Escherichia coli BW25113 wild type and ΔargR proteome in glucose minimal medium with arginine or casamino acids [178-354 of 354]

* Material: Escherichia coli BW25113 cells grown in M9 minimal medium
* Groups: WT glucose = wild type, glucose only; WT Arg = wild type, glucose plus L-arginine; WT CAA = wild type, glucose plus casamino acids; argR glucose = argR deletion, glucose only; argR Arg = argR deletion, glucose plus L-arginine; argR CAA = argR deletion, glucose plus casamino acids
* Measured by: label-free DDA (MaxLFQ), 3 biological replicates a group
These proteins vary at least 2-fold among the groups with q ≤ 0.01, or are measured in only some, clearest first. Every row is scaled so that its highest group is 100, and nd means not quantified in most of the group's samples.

* cysK – Cysteine synthase A; WT glucose = 87, WT Arg = 89, WT CAA = 51, argR glucose = 95, argR Arg = 100, argR CAA = 31
* gstB – Glutathione S-transferase GstB; WT glucose = 79, WT Arg = 74, WT CAA = 44, argR glucose = 100, argR Arg = 89, argR CAA = 54
* asnB – Asparagine synthetase B [glutamine-hydrolyzing]; WT glucose = 54, WT Arg = 59, WT CAA = 80, argR glucose = 46, argR Arg = 46, argR CAA = 100
* cusC – Cation efflux system protein CusC; WT glucose = 100, WT Arg = 54, WT CAA = nd, argR glucose = 45, argR Arg = 20, argR CAA = nd
* frdA – Fumarate reductase flavoprotein subunit; WT glucose = 45, WT Arg = 37, WT CAA = 97, argR glucose = 40, argR Arg = 44, argR CAA = 100
* gsiB – Glutathione-binding protein GsiB; WT glucose = 96, WT Arg = 92, WT CAA = 41, argR glucose = 100, argR Arg = 99, argR CAA = 39
* yqaB – Fructose-1-phosphate phosphatase YqaB; WT glucose = 55, WT Arg = 66, WT CAA = 100, argR glucose = 41, argR Arg = 33, argR CAA = 83
* gatZ – D-tagatose-1,6-bisphosphate aldolase subunit GatZ; WT glucose = 84, WT Arg = 100, WT CAA = 42, argR glucose = 74, argR Arg = 65, argR CAA = 27
* sufA – Iron-sulfur cluster assembly protein SufA; WT glucose = 74, WT Arg = 65, WT CAA = 32, argR glucose = 100, argR Arg = 78, argR CAA = 52
* gabT – 4-aminobutyrate aminotransferase GabT; WT glucose = 77, WT Arg = 73, WT CAA = 36, argR glucose = 87, argR Arg = 100, argR CAA = 67
* pdxI – Pyridoxine 4-dehydrogenase; WT glucose = 72, WT Arg = 63, WT CAA = 36, argR glucose = 92, argR Arg = 100, argR CAA = 53
* copA – Copper-exporting P-type ATPase; WT glucose = 77, WT Arg = 73, WT CAA = 37, argR glucose = 87, argR Arg = 100, argR CAA = 49
* hdhA – 7alpha-hydroxysteroid dehydrogenase; WT glucose = 51, WT Arg = 46, WT CAA = 42, argR glucose = 82, argR Arg = 97, argR CAA = 100
* bisC – Biotin sulfoxide reductase; WT glucose = 84, WT Arg = 75, WT CAA = 37, argR glucose = 86, argR Arg = 100, argR CAA = nd
* glgX – Glycogen debranching enzyme; WT glucose = 82, WT Arg = 95, WT CAA = 41, argR glucose = 100, argR Arg = 92, argR CAA = 48
* aroL – Shikimate kinase 2; WT glucose = 100, WT Arg = 100, WT CAA = 44, argR glucose = 80, argR Arg = 80, argR CAA = 46
* fliC – Flagellin; WT glucose = nd, WT Arg = nd, WT CAA = nd, argR glucose = 10, argR Arg = 23, argR CAA = 100
* carA – Carbamoyl phosphate synthase small chain; WT glucose = 52, WT Arg = 42, WT CAA = 72, argR glucose = 79, argR Arg = 86, argR CAA = 100
* nrdE – Ribonucleoside-diphosphate reductase 2 subunit alpha; WT glucose = 75, WT Arg = 44, WT CAA = 23, argR glucose = 100, argR Arg = 91, argR CAA = nd
* dkgA – Methylglyoxal reductase DkgA; WT glucose = 82, WT Arg = 53, WT CAA = 34, argR glucose = 100, argR Arg = 95, argR CAA = 55
* dppD – Dipeptide transport ATP-binding protein DppD; WT glucose = 78, WT Arg = 100, WT CAA = 30, argR glucose = 72, argR Arg = 77, argR CAA = 55
* kbp – Potassium binding protein Kbp; WT glucose = 67, WT Arg = 53, WT CAA = 32, argR glucose = 100, argR Arg = 98, argR CAA = 50
* ppc – Phosphoenolpyruvate carboxylase; WT glucose = 94, WT Arg = 92, WT CAA = 36, argR glucose = 81, argR Arg = 100, argR CAA = 52
* osmE – Osmotically-inducible putative lipoprotein OsmE; WT glucose = 71, WT Arg = 57, WT CAA = 33, argR glucose = 100, argR Arg = 92, argR CAA = 58
* tcyL – L-cystine transport system permease protein TcyL; WT glucose = 86, WT Arg = 91, WT CAA = 35, argR glucose = 94, argR Arg = 100, argR CAA = 42
* ybgS – Uncharacterized protein YbgS; WT glucose = 37, WT Arg = 28, WT CAA = 51, argR glucose = 62, argR Arg = 50, argR CAA = 100
* iadA – Isoaspartyl dipeptidase; WT glucose = 62, WT Arg = 54, WT CAA = 100, argR glucose = 48, argR Arg = 59, argR CAA = 97
* mdtE – Multidrug resistance protein MdtE; WT glucose = nd, WT Arg = nd, WT CAA = 27, argR glucose = nd, argR Arg = nd, argR CAA = 100
* otsA – Trehalose-6-phosphate synthase; WT glucose = 74, WT Arg = 78, WT CAA = 38, argR glucose = 100, argR Arg = 100, argR CAA = 69
* ridA – 2-iminobutanoate/2-iminopropanoate deaminase; WT glucose = 51, WT Arg = 51, WT CAA = 100, argR glucose = 43, argR Arg = 39, argR CAA = 57
* alaA – Glutamate-pyruvate aminotransferase AlaA; WT glucose = 50, WT Arg = 58, WT CAA = 100, argR glucose = 39, argR Arg = 40, argR CAA = 70
* poxB – Pyruvate dehydrogenase [ubiquinone]; WT glucose = 54, WT Arg = 54, WT CAA = 34, argR glucose = 85, argR Arg = 100, argR CAA = 50
* treA – Periplasmic trehalase; WT glucose = 72, WT Arg = 58, WT CAA = 30, argR glucose = 97, argR Arg = 100, argR CAA = 60
* metJ – Met repressor; WT glucose = 85, WT Arg = 76, WT CAA = 46, argR glucose = 100, argR Arg = 92, argR CAA = 46
* yccJ – Uncharacterized protein YccJ; WT glucose = 72, WT Arg = 67, WT CAA = 41, argR glucose = 91, argR Arg = 100, argR CAA = 58
* yeaO – Uncharacterized protein YeaO; WT glucose = 67, WT Arg = 68, WT CAA = 39, argR glucose = 92, argR Arg = 100, argR CAA = 53
* dppB – Dipeptide transport system permease protein DppB; WT glucose = 70, WT Arg = 100, WT CAA = 35, argR glucose = 63, argR Arg = 74, argR CAA = 47
* grxB – Glutaredoxin 2; WT glucose = 70, WT Arg = 48, WT CAA = 38, argR glucose = 100, argR Arg = 90, argR CAA = 48
* miaB – tRNA-2-methylthio-N(6)-dimethylallyladenosine synthase; WT glucose = 56, WT Arg = 63, WT CAA = 100, argR glucose = 46, argR Arg = 42, argR CAA = 77
* entF – Enterobactin synthase component F; WT glucose = 66, WT Arg = 62, WT CAA = 36, argR glucose = 89, argR Arg = 100, argR CAA = 41
* yghA – Uncharacterized oxidoreductase YghA; WT glucose = 54, WT Arg = 48, WT CAA = 28, argR glucose = 98, argR Arg = 100, argR CAA = 51
* nadB – L-aspartate oxidase; WT glucose = 41, WT Arg = 38, WT CAA = 82, argR glucose = 38, argR Arg = 39, argR CAA = 100
* purK – N5-carboxyaminoimidazole ribonucleotide synthase; WT glucose = 54, WT Arg = 60, WT CAA = 100, argR glucose = 49, argR Arg = 42, argR CAA = 69
* menI – 1,4-dihydroxy-2-naphthoyl-CoA hydrolase; WT glucose = 94, WT Arg = 100, WT CAA = 43, argR glucose = 93, argR Arg = 88, argR CAA = 56
* hchA – Protein/nucleic acid deglycase 1; WT glucose = 98, WT Arg = 90, WT CAA = 34, argR glucose = 95, argR Arg = 100, argR CAA = 35
* ydcF – Protein YdcF; WT glucose = 88, WT Arg = 68, WT CAA = 40, argR glucose = 100, argR Arg = 98, argR CAA = 59
* ymdB – O-acetyl-ADP-ribose deacetylase; WT glucose = 73, WT Arg = 77, WT CAA = 36, argR glucose = 98, argR Arg = 100, argR CAA = 57
* sufC – Probable ATP-dependent transporter SufC; WT glucose = 79, WT Arg = 79, WT CAA = 41, argR glucose = 100, argR Arg = 98, argR CAA = 60
* yiaD – Probable lipoprotein YiaD; WT glucose = 25, WT Arg = 26, WT CAA = 75, argR glucose = nd, argR Arg = 32, argR CAA = 100
* fepA – Ferrienterobactin receptor; WT glucose = 80, WT Arg = 57, WT CAA = 38, argR glucose = 100, argR Arg = 99, argR CAA = 39
* pdhR – Pyruvate dehydrogenase complex repressor; WT glucose = 51, WT Arg = 44, WT CAA = 94, argR glucose = 46, argR Arg = 44, argR CAA = 100
* pyrI – Aspartate carbamoyltransferase regulatory chain; WT glucose = 81, WT Arg = 78, WT CAA = 100, argR glucose = 61, argR Arg = 56, argR CAA = 40
* yhjG – AsmA family protein YhjG; WT glucose = 73, WT Arg = 77, WT CAA = 41, argR glucose = 98, argR Arg = 100, argR CAA = 84
* aceF – Dihydrolipoyllysine-residue acetyltransferase component of pyruvate dehydrogenase complex; WT glucose = 51, WT Arg = 53, WT CAA = 92, argR glucose = 46, argR Arg = 48, argR CAA = 100
* bfr – Bacterioferritin; WT glucose = 40, WT Arg = 38, WT CAA = 54, argR glucose = 50, argR Arg = 56, argR CAA = 100
* ygiW – Protein YgiW; WT glucose = 47, WT Arg = 38, WT CAA = 89, argR glucose = 38, argR Arg = 36, argR CAA = 100
* carB – Carbamoyl phosphate synthase large chain; WT glucose = 45, WT Arg = 37, WT CAA = 67, argR glucose = 68, argR Arg = 71, argR CAA = 100
* ycaC – Probable hydrolase YcaC; WT glucose = 53, WT Arg = 46, WT CAA = 41, argR glucose = 78, argR Arg = 89, argR CAA = 100
* moaC – Cyclic pyranopterin monophosphate synthase; WT glucose = 71, WT Arg = 63, WT CAA = 41, argR glucose = 99, argR Arg = 100, argR CAA = 49
* wecC – UDP-N-acetyl-D-mannosamine dehydrogenase; WT glucose = 54, WT Arg = 65, WT CAA = 100, argR glucose = 45, argR Arg = 44, argR CAA = 76
* yedP – Mannosyl-3-phosphoglycerate phosphatase; WT glucose = 59, WT Arg = 54, WT CAA = 32, argR glucose = 100, argR Arg = 87, argR CAA = nd
* glsA1 – Glutaminase 1; WT glucose = nd, WT Arg = nd, WT CAA = 31, argR glucose = nd, argR Arg = 29, argR CAA = 100
* agp – Glucose-1-phosphatase; WT glucose = 78, WT Arg = 69, WT CAA = 45, argR glucose = 100, argR Arg = 99, argR CAA = 64
* entB – Enterobactin synthase component B; WT glucose = 67, WT Arg = 57, WT CAA = 40, argR glucose = 97, argR Arg = 100, argR CAA = 43
* tcyP – L-cystine transporter TcyP; WT glucose = 72, WT Arg = 77, WT CAA = 56, argR glucose = 80, argR Arg = 100, argR CAA = 26
* yhbW – Luciferase-like monooxygenase; WT glucose = 100, WT Arg = 97, WT CAA = 43, argR glucose = 95, argR Arg = 97, argR CAA = 53
* degP – Periplasmic serine endoprotease DegP; WT glucose = 59, WT Arg = 49, WT CAA = 78, argR glucose = 61, argR Arg = 57, argR CAA = 100
* dld – Quinone-dependent D-lactate dehydrogenase; WT glucose = 100, WT Arg = 80, WT CAA = 50, argR glucose = 100, argR Arg = 96, argR CAA = 56
* gabD – Succinate-semialdehyde dehydrogenase [NADP(+)] GabD; WT glucose = 85, WT Arg = 71, WT CAA = 41, argR glucose = 96, argR Arg = 100, argR CAA = 74
* purH – Bifunctional purine biosynthesis protein PurH; WT glucose = 49, WT Arg = 54, WT CAA = 100, argR glucose = 43, argR Arg = 44, argR CAA = 65
* ydhR – Putative monooxygenase YdhR; WT glucose = 59, WT Arg = 57, WT CAA = 25, argR glucose = 76, argR Arg = 100, argR CAA = 42
* hisP – Histidine/lysine/arginine/ornithine transport ATP-binding protein HisP; WT glucose = 70, WT Arg = 48, WT CAA = nd, argR glucose = 100, argR Arg = 84, argR CAA = 84
* yfcL – Uncharacterized protein YfcL; WT glucose = 61, WT Arg = 61, WT CAA = 100, argR glucose = 53, argR Arg = 42, argR CAA = 73
* putP – Sodium/proline symporter; WT glucose = 89, WT Arg = 100, WT CAA = 37, argR glucose = 78, argR Arg = 82, argR CAA = 48
* cycA – D-serine/D-alanine/glycine transporter; WT glucose = 98, WT Arg = 100, WT CAA = 38, argR glucose = 86, argR Arg = 96, argR CAA = 41
* yehZ – Glycine betaine-binding protein YehZ; WT glucose = 81, WT Arg = 65, WT CAA = 37, argR glucose = 100, argR Arg = 92, argR CAA = 55
* purM – Phosphoribosylformylglycinamidine cyclo-ligase; WT glucose = 64, WT Arg = 68, WT CAA = 100, argR glucose = 48, argR Arg = 50, argR CAA = 68
* yajO – 1-deoxyxylulose-5-phosphate synthase YajO; WT glucose = 86, WT Arg = 80, WT CAA = 41, argR glucose = 100, argR Arg = 80, argR CAA = 52
* speB – Agmatinase; WT glucose = 50, WT Arg = 79, WT CAA = 100, argR glucose = 73, argR Arg = 87, argR CAA = 99
* sufB – Iron-sulfur cluster assembly protein SufB; WT glucose = 82, WT Arg = 90, WT CAA = 47, argR glucose = 100, argR Arg = 93, argR CAA = 59
* moaD – Molybdopterin synthase sulfur carrier subunit; WT glucose = 65, WT Arg = 53, WT CAA = 44, argR glucose = 100, argR Arg = 93, argR CAA = 48
* elaB – Protein ElaB; WT glucose = 72, WT Arg = 64, WT CAA = 37, argR glucose = 100, argR Arg = 99, argR CAA = 52
* ydcL – Uncharacterized lipoprotein YdcL; WT glucose = 73, WT Arg = 67, WT CAA = 35, argR glucose = 100, argR Arg = 95, argR CAA = 47
* fpr – Flavodoxin/ferredoxin--NADP reductase; WT glucose = 78, WT Arg = 69, WT CAA = 48, argR glucose = 100, argR Arg = 98, argR CAA = 60
* ahr – Aldehyde reductase Ahr; WT glucose = 57, WT Arg = 54, WT CAA = 48, argR glucose = 91, argR Arg = 100, argR CAA = 90
* yciN – Protein YciN; WT glucose = 45, WT Arg = 40, WT CAA = 100, argR glucose = 60, argR Arg = 55, argR CAA = 82
* amn – AMP nucleosidase; WT glucose = 81, WT Arg = 73, WT CAA = 43, argR glucose = 81, argR Arg = 100, argR CAA = 52
* fadE – Acyl-coenzyme A dehydrogenase; WT glucose = 100, WT Arg = 85, WT CAA = 44, argR glucose = 67, argR Arg = 59, argR CAA = 36
* deaD – ATP-dependent RNA helicase DeaD; WT glucose = 54, WT Arg = 60, WT CAA = 100, argR glucose = 43, argR Arg = 40, argR CAA = 81
* osmB – Osmotically-inducible lipoprotein B; WT glucose = 54, WT Arg = nd, WT CAA = 29, argR glucose = 98, argR Arg = 100, argR CAA = 86
* sdaA – L-serine dehydratase 1; WT glucose = nd, WT Arg = nd, WT CAA = 100, argR glucose = nd, argR Arg = nd, argR CAA = 44
* mprA – Transcriptional repressor MprA; WT glucose = 46, WT Arg = 53, WT CAA = 100, argR glucose = 42, argR Arg = nd, argR CAA = 76
* fumC – Fumarate hydratase class II; WT glucose = 71, WT Arg = 69, WT CAA = 42, argR glucose = 100, argR Arg = 83, argR CAA = nd
* prkB – Probable phosphoribulokinase; WT glucose = 93, WT Arg = nd, WT CAA = 48, argR glucose = 100, argR Arg = 98, argR CAA = 64
* rffG – dTDP-glucose 4,6-dehydratase 2; WT glucose = 59, WT Arg = 71, WT CAA = 100, argR glucose = 49, argR Arg = 55, argR CAA = 97
* mepS – Murein DD-endopeptidase MepS/Murein LD-carboxypeptidase; WT glucose = 97, WT Arg = 100, WT CAA = nd, argR glucose = 57, argR Arg = 52, argR CAA = nd
* pdxY – Pyridoxal kinase PdxY; WT glucose = 62, WT Arg = 55, WT CAA = 100, argR glucose = 50, argR Arg = 58, argR CAA = 97
* dapE – Succinyl-diaminopimelate desuccinylase; WT glucose = 87, WT Arg = 100, WT CAA = 76, argR glucose = 78, argR Arg = 65, argR CAA = 49
* ECP_4445 – 30S ribosomal protein S6; WT glucose = 41, WT Arg = 42, WT CAA = 100, argR glucose = nd, argR Arg = nd, argR CAA = nd
* aceE – Pyruvate dehydrogenase E1 component; WT glucose = 53, WT Arg = 56, WT CAA = 89, argR glucose = 48, argR Arg = 47, argR CAA = 100
* def – Peptide deformylase; WT glucose = 49, WT Arg = 48, WT CAA = 81, argR glucose = 61, argR Arg = 66, argR CAA = 100
* yfcH – Epimerase family protein YfcH; WT glucose = 88, WT Arg = 79, WT CAA = 48, argR glucose = 98, argR Arg = 100, argR CAA = 66
* flgM – Negative regulator of flagellin synthesis; WT glucose = 41, WT Arg = nd, WT CAA = nd, argR glucose = 94, argR Arg = 100, argR CAA = 92
* trhO – tRNA uridine(34) hydroxylase; WT glucose = 53, WT Arg = 67, WT CAA = 100, argR glucose = 40, argR Arg = 41, argR CAA = 80
* btuE – Thioredoxin/glutathione peroxidase BtuE; WT glucose = 85, WT Arg = 69, WT CAA = 45, argR glucose = 100, argR Arg = 100, argR CAA = 62
* ttcA – tRNA-cytidine(32) 2-sulfurtransferase; WT glucose = 63, WT Arg = 68, WT CAA = 100, argR glucose = 48, argR Arg = 47, argR CAA = 74
* ydiH – Uncharacterized protein YdiH; WT glucose = 61, WT Arg = 47, WT CAA = 41, argR glucose = 93, argR Arg = 100, argR CAA = 64
* mtlA – PTS system mannitol-specific EIICBA component; WT glucose = 71, WT Arg = 77, WT CAA = 43, argR glucose = 91, argR Arg = 100, argR CAA = 62
* uvrY – Response regulator UvrY; WT glucose = 53, WT Arg = 49, WT CAA = 100, argR glucose = 48, argR Arg = 40, argR CAA = 78
* yedE – Probable transporter YedE; WT glucose = 100, WT Arg = 99, WT CAA = 68, argR glucose = 80, argR Arg = 81, argR CAA = 39
* purN – Phosphoribosylglycinamide formyltransferase; WT glucose = 66, WT Arg = 69, WT CAA = 100, argR glucose = 53, argR Arg = 49, argR CAA = 76
* ydeI – Uncharacterized protein YdeI; WT glucose = 41, WT Arg = nd, WT CAA = nd, argR glucose = 100, argR Arg = 64, argR CAA = 39
* tsx – Nucleoside-specific channel-forming protein Tsx; WT glucose = 58, WT Arg = 69, WT CAA = 100, argR glucose = 48, argR Arg = 40, argR CAA = 74
* add – Adenosine deaminase; WT glucose = 89, WT Arg = 54, WT CAA = 46, argR glucose = 100, argR Arg = 77, argR CAA = 51
* yafV – Omega-amidase YafV; WT glucose = 81, WT Arg = 55, WT CAA = 43, argR glucose = 88, argR Arg = 100, argR CAA = 63
* mog – Molybdopterin adenylyltransferase; WT glucose = 49, WT Arg = 61, WT CAA = 100, argR glucose = 62, argR Arg = 61, argR CAA = 92
* yebO – Uncharacterized protein YebO; WT glucose = 64, WT Arg = 58, WT CAA = 100, argR glucose = 56, argR Arg = 44, argR CAA = 80
* yjgR – Uncharacterized protein YjgR; WT glucose = 78, WT Arg = 85, WT CAA = 45, argR glucose = 100, argR Arg = 94, argR CAA = 73
* yfdI – Uncharacterized protein YfdI; WT glucose = 50, WT Arg = 80, WT CAA = 100, argR glucose = nd, argR Arg = 38, argR CAA = 75
* cyaY – Iron-sulfur cluster assembly protein CyaY; WT glucose = 59, WT Arg = 62, WT CAA = 100, argR glucose = 59, argR Arg = 38, argR CAA = 69
* rapA – RNA polymerase-associated protein RapA; WT glucose = 49, WT Arg = 56, WT CAA = 100, argR glucose = 48, argR Arg = 48, argR CAA = 77
* osmY – Osmotically-inducible protein Y; WT glucose = 61, WT Arg = 43, WT CAA = 65, argR glucose = 83, argR Arg = 85, argR CAA = 100
* sufD – Iron-sulfur cluster assembly protein SufD; WT glucose = 84, WT Arg = 89, WT CAA = 49, argR glucose = 96, argR Arg = 100, argR CAA = 63
* yhbO – Protein/nucleic acid deglycase 2; WT glucose = 69, WT Arg = 43, WT CAA = 51, argR glucose = 77, argR Arg = 100, argR CAA = 96
* iscU – Iron-sulfur cluster assembly scaffold protein IscU; WT glucose = 100, WT Arg = 80, WT CAA = 82, argR glucose = 57, argR Arg = 48, argR CAA = 66
* pyrB – Aspartate carbamoyltransferase catalytic subunit; WT glucose = 75, WT Arg = 89, WT CAA = 100, argR glucose = 51, argR Arg = 54, argR CAA = 37
* hpf – Ribosome hibernation promoting factor; WT glucose = 71, WT Arg = 68, WT CAA = 47, argR glucose = 100, argR Arg = 97, argR CAA = 50
* tetR – TetR; WT glucose = 56, WT Arg = 43, WT CAA = 40, argR glucose = 100, argR Arg = 97, argR CAA = 51
* edd – Phosphogluconate dehydratase; WT glucose = 41, WT Arg = 100, WT CAA = 49, argR glucose = 42, argR Arg = 69, argR CAA = 58
* malE – Maltose/maltodextrin-binding periplasmic protein; WT glucose = 100, WT Arg = 93, WT CAA = 51, argR glucose = 57, argR Arg = 50, argR CAA = 48
* yciE – Protein YciE; WT glucose = 50, WT Arg = 37, WT CAA = 56, argR glucose = 100, argR Arg = 100, argR CAA = 93
* gpr – L-glyceraldehyde 3-phosphate reductase; WT glucose = 53, WT Arg = 100, WT CAA = 38, argR glucose = 58, argR Arg = 63, argR CAA = 47
* frmR – Transcriptional repressor FrmR; WT glucose = 57, WT Arg = 61, WT CAA = 45, argR glucose = 89, argR Arg = 100, argR CAA = 64
* hcxA – Hydroxycarboxylate dehydrogenase A; WT glucose = 61, WT Arg = 48, WT CAA = nd, argR glucose = 100, argR Arg = 94, argR CAA = nd
* manZ – PTS system mannose-specific EIID component; WT glucose = 100, WT Arg = 89, WT CAA = 50, argR glucose = 77, argR Arg = 70, argR CAA = 41
* yaiA – Uncharacterized protein YaiA; WT glucose = 74, WT Arg = 52, WT CAA = 40, argR glucose = 100, argR Arg = 93, argR CAA = 66
* znuA – High-affinity zinc uptake system protein ZnuA; WT glucose = 100, WT Arg = 61, WT CAA = 47, argR glucose = 87, argR Arg = 65, argR CAA = 48
* yebE – Inner membrane protein YebE; WT glucose = 85, WT Arg = 72, WT CAA = 40, argR glucose = 100, argR Arg = 58, argR CAA = 60
* ygdI – Uncharacterized lipoprotein YgdI; WT glucose = 93, WT Arg = 66, WT CAA = 47, argR glucose = 100, argR Arg = 99, argR CAA = 60
* ydcI – Uncharacterized HTH-type transcriptional regulator YdcI; WT glucose = 79, WT Arg = 82, WT CAA = 100, argR glucose = 46, argR Arg = 47, argR CAA = 61
* yebG – Uncharacterized protein YebG; WT glucose = 49, WT Arg = 59, WT CAA = 100, argR glucose = 51, argR Arg = 55, argR CAA = 69
* glgC – Glucose-1-phosphate adenylyltransferase; WT glucose = 100, WT Arg = 89, WT CAA = 44, argR glucose = 92, argR Arg = 84, argR CAA = 50
* glgP – Glycogen phosphorylase; WT glucose = 100, WT Arg = 83, WT CAA = 47, argR glucose = 87, argR Arg = 85, argR CAA = 56
* livG – High-affinity branched-chain amino acid transport ATP-binding protein LivG; WT glucose = 76, WT Arg = 100, WT CAA = nd, argR glucose = 43, argR Arg = 49, argR CAA = nd
* grcA – Autonomous glycyl radical cofactor; WT glucose = 53, WT Arg = 46, WT CAA = 94, argR glucose = 52, argR Arg = 62, argR CAA = 100
* nnr – Bifunctional NAD(P)H-hydrate repair enzyme Nnr; WT glucose = 93, WT Arg = 86, WT CAA = 46, argR glucose = 100, argR Arg = 94, argR CAA = 73
* yrfG – GMP/IMP nucleotidase YrfG; WT glucose = 44, WT Arg = 49, WT CAA = 100, argR glucose = nd, argR Arg = 42, argR CAA = 52
* evgA – DNA-binding transcriptional activator EvgA; WT glucose = 44, WT Arg = nd, WT CAA = 72, argR glucose = 46, argR Arg = 50, argR CAA = 100
* cheY – Chemotaxis protein CheY; WT glucose = nd, WT Arg = nd, WT CAA = nd, argR glucose = nd, argR Arg = 33, argR CAA = 100
* speC – Constitutive ornithine decarboxylase; WT glucose = 92, WT Arg = 100, WT CAA = 57, argR glucose = 72, argR Arg = 68, argR CAA = 46
* rclA – Probable pyridine nucleotide-disulfide oxidoreductase RclA; WT glucose = 52, WT Arg = 44, WT CAA = 55, argR glucose = 83, argR Arg = 100, argR CAA = 62
* livM – High-affinity branched-chain amino acid transport system permease protein LivM; WT glucose = 74, WT Arg = 100, WT CAA = nd, argR glucose = 44, argR Arg = 58, argR CAA = nd
* pyrH – Uridylate kinase; WT glucose = 58, WT Arg = 60, WT CAA = 100, argR glucose = 44, argR Arg = 47, argR CAA = 78
* efp – Elongation factor P; WT glucose = 56, WT Arg = 54, WT CAA = 100, argR glucose = 49, argR Arg = 51, argR CAA = 78
* nrdF – Ribonucleoside-diphosphate reductase 2 subunit beta; WT glucose = 67, WT Arg = 46, WT CAA = nd, argR glucose = 100, argR Arg = 81, argR CAA = nd
* cbpA – Curved DNA-binding protein; WT glucose = 60, WT Arg = 50, WT CAA = 52, argR glucose = 71, argR Arg = 83, argR CAA = 100
* ybjX – Uncharacterized protein YbjX; WT glucose = 52, WT Arg = 88, WT CAA = 100, argR glucose = nd, argR Arg = 48, argR CAA = 82
* thyA – Thymidylate synthase; WT glucose = 64, WT Arg = 60, WT CAA = 100, argR glucose = 50, argR Arg = 54, argR CAA = 64
* frdB – Fumarate reductase iron-sulfur subunit; WT glucose = nd, WT Arg = 50, WT CAA = 94, argR glucose = nd, argR Arg = nd, argR CAA = 100
* gsiA – Glutathione import ATP-binding protein GsiA; WT glucose = 95, WT Arg = 100, WT CAA = 76, argR glucose = 84, argR Arg = 98, argR CAA = 48
* ggt – Glutathione hydrolase proenzyme; WT glucose = 76, WT Arg = 74, WT CAA = 49, argR glucose = 100, argR Arg = 100, argR CAA = 60
* codB – Cytosine permease; WT glucose = 53, WT Arg = 72, WT CAA = 100, argR glucose = 52, argR Arg = 48, argR CAA = 64
* rnpA – Ribonuclease P protein component; WT glucose = 70, WT Arg = 66, WT CAA = 100, argR glucose = 49, argR Arg = 54, argR CAA = 86
* glgA – Glycogen synthase; WT glucose = 89, WT Arg = 91, WT CAA = 49, argR glucose = 94, argR Arg = 100, argR CAA = 57
* lysP – Lysine-specific permease LysP; WT glucose = 90, WT Arg = 100, WT CAA = nd, argR glucose = 50, argR Arg = 67, argR CAA = nd
* shiA – Shikimate transporter; WT glucose = 46, WT Arg = 59, WT CAA = nd, argR glucose = 81, argR Arg = 100, argR CAA = nd
* ybdL – Methionine aminotransferase; WT glucose = 60, WT Arg = 54, WT CAA = nd, argR glucose = 100, argR Arg = 86, argR CAA = nd
* yhjE – Inner membrane metabolite transport protein YhjE; WT glucose = 91, WT Arg = 100, WT CAA = nd, argR glucose = 64, argR Arg = 67, argR CAA = nd
* mmuM – Homocysteine S-methyltransferase; WT glucose = 82, WT Arg = 62, WT CAA = nd, argR glucose = 100, argR Arg = 79, argR CAA = nd
* eco – Ecotin; WT glucose = nd, WT Arg = nd, WT CAA = 85, argR glucose = nd, argR Arg = nd, argR CAA = 100
* yciI – Protein YciI; WT glucose = 76, WT Arg = 69, WT CAA = nd, argR glucose = 100, argR Arg = 89, argR CAA = nd
* yfcZ – UPF0381 protein YfcZ; WT glucose = nd, WT Arg = nd, WT CAA = 100, argR glucose = nd, argR Arg = nd, argR CAA = 84
* lysA – Diaminopimelate decarboxylase; WT glucose = 100, WT Arg = 100, WT CAA = nd, argR glucose = 81, argR Arg = 83, argR CAA = nd
* mtr – Tryptophan-specific transport protein; WT glucose = nd, WT Arg = nd, WT CAA = 100, argR glucose = nd, argR Arg = nd, argR CAA = 98
* ubiH – 2-octaprenyl-6-methoxyphenol hydroxylase; WT glucose = 95, WT Arg = 93, WT CAA = nd, argR glucose = nd, argR Arg = nd, argR CAA = 100
* btsT – Pyruvate/proton symporter BtsT; WT glucose = nd, WT Arg = nd, WT CAA = 95, argR glucose = nd, argR Arg = nd, argR CAA = 100
* cheW – Chemotaxis protein CheW; WT glucose = nd, WT Arg = nd, WT CAA = nd, argR glucose = nd, argR Arg = nd, argR CAA = 100